## Polar metabolites in mouse liver after iron dextran loading and total-body gamma irradiation at increasing doses (positive ion mode)

Mice received intravenous iron dextran or saline over two weeks, modelling the iron overload of chronically transfused patients. They were then given split-dose total-body caesium-137 gamma irradiation at 7 to 11 Gy or left unirradiated. Livers were collected four days after irradiation and extracted in methanol, acetonitrile and water for LC-MS. Doses in this range ablate bone marrow, as in conditioning before stem cell transplantation.

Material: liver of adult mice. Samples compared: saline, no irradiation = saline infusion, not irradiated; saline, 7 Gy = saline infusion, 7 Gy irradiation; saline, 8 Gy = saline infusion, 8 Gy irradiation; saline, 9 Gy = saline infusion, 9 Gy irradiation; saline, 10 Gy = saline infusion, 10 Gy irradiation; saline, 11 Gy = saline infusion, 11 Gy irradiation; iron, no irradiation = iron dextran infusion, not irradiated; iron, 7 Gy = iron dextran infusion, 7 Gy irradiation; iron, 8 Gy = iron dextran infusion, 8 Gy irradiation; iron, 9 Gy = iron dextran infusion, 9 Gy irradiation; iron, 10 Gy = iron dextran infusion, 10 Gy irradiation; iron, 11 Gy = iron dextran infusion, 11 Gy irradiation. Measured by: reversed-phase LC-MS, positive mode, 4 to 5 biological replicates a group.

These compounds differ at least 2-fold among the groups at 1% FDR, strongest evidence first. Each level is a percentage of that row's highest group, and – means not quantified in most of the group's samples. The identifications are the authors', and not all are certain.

Molecule,"saline, no irradiation","saline, 7 Gy","saline, 8 Gy","saline, 9 Gy","saline, 10 Gy","saline, 11 Gy","iron, no irradiation","iron, 7 Gy","iron, 8 Gy","iron, 9 Gy","iron, 10 Gy","iron, 11 Gy"
Cytosine,3,3,3,4,3,3,58,42,43,100,100,53
Pantetheine,15,12,20,19,21,27,89,64,66,85,100,64
5-Hydroxyindoleacetic acid,18,12,13,12,21,19,64,45,60,100,96,73
Asparagine,26,22,24,23,22,26,88,71,75,100,96,62
Methionine,28,18,18,22,23,18,80,51,63,100,74,58
Guanosine,27,24,33,15,27,31,64,62,90,58,75,100
Phenylalanine,34,33,33,26,26,35,87,61,80,100,94,65
Proline,35,27,24,29,26,30,67,64,52,100,70,53
Guanine,29,23,21,20,22,20,71,49,62,100,51,50
Tyrosine,33,21,22,27,25,27,80,57,54,100,72,48
Adenosine,22,18,38,15,23,27,45,100,60,43,61,100
Putrescine,14,19,14,27,34,40,43,44,46,80,100,81
Indole,31,26,27,32,31,29,75,61,53,100,90,63
Tryptophan,30,30,30,32,31,34,77,62,55,100,85,58
Indole-3-acetic acid,27,24,22,37,29,27,66,65,66,68,100,77
Leucine or Isoleucine,50,34,35,35,35,37,89,67,60,100,91,68
Spermidine,74,53,56,93,100,71,24,25,21,57,45,42
gamma-Glutamylalanine,56,33,27,42,44,41,92,59,55,100,83,70
Methionine sulfoxide,48,26,16,19,31,17,93,66,46,100,89,35
Threonine,36,38,33,42,37,40,74,73,67,100,82,53
Sphingosine,27,26,23,42,28,29,87,34,48,100,79,48
Cysteine,38,27,25,41,41,37,63,89,87,90,100,85
Ornithine,40,33,27,50,39,35,67,40,43,100,79,48
Citrulline,19,22,30,18,17,28,37,55,100,59,61,40
NADH,54,37,31,100,24,15,35,36,24,28,18,11
Valine,54,89,64,98,87,100,48,62,49,56,86,29
N-Methylethanolamine phosphate,36,58,42,58,62,100,26,44,33,26,59,14
Carnosine,34,26,34,18,38,31,100,20,68,78,53,55
CAR 6:0;DC,9,23,28,17,22,100,7,24,24,9,34,87
gamma-Glutamylglutamine,47,26,41,11,60,39,82,41,89,79,100,71
Pantetheine 4'-phosphate,81,56,57,100,62,53,28,23,50,68,41,51
CAR 4:0,44,33,48,22,22,39,35,100,52,19,33,23
Argininosuccinic acid,24,25,88,14,18,31,21,41,100,21,22,32
Serine,39,49,52,55,47,57,86,79,86,100,86,60
CAR 8:0,35,31,44,22,17,20,32,100,54,26,26,12
gamma-Glutamylputrescine,57,48,53,30,89,66,100,12,67,69,59,55
CAR 4:0;OH,54,45,100,36,51,91,31,64,89,34,62,70
Kynurenine,47,42,20,79,30,47,40,41,40,100,65,73
"5,6-Dihydrouracil",64,54,56,100,93,69,28,35,28,57,36,51
UDP,30,47,51,36,35,45,45,42,100,29,56,59
CAR 6:0,35,34,44,24,18,27,38,100,50,25,26,19
Picolinic acid,65,69,93,85,100,78,35,67,42,56,72,50
CAR 2:0,78,53,86,41,43,67,51,94,100,35,47,63
CAR 16:0,65,51,42,55,31,33,70,76,100,78,82,97
N-Acetylcitrulline,97,58,67,31,74,67,100,24,59,69,61,61
Aspartic acid,27,45,67,46,52,83,64,83,74,81,91,100
Allantoic acid,36,47,38,54,40,35,86,47,56,100,58,66
Inositol pentakisphosphate,59,51,37,66,53,58,99,64,46,100,94,64
Uracil,39,55,40,50,40,53,59,61,64,82,62,100
Nicotinamide,99,77,78,79,100,87,74,50,70,66,68,77
Hypotaurine,78,98,45,95,95,75,59,100,37,45,45,38
Anthranilic acid,100,68,70,86,86,62,85,71,49,56,59,59
gamma-Glutamylcysteine,42,32,43,47,50,56,62,59,52,78,100,52
CAR 3:0,56,46,100,42,39,81,63,67,74,39,70,46
Ectoine,100,60,39,57,53,66,77,59,38,48,36,38
CAR 4:0;DC,100,66,59,93,72,84,84,76,60,62,60,44
CAR 18:1,51,40,47,45,40,45,48,75,100,52,82,70
NAD+,52,90,97,93,69,54,57,100,65,32,67,39
Indoxyl,38,44,49,95,100,92,59,34,52,65,68,48
Cystathionine,75,61,48,71,80,74,88,96,70,100,73,48
CAR 5:0;OH,78,57,79,45,58,100,67,70,63,67,67,60

The clearest split is between iron-loaded and saline-infused livers rather than between radiation doses. Free amino acids such as asparagine, methionine, phenylalanine, tyrosine and tryptophan, along with tryptophan-derived indoles, sit roughly two- to fourfold higher in the iron groups, and cytosine more than tenfold higher, while spermidine is lower. Indole and indole-3-acetic acid largely come from gut bacteria, and the liver holds blood, so some of this signal may arrive from outside the hepatocytes.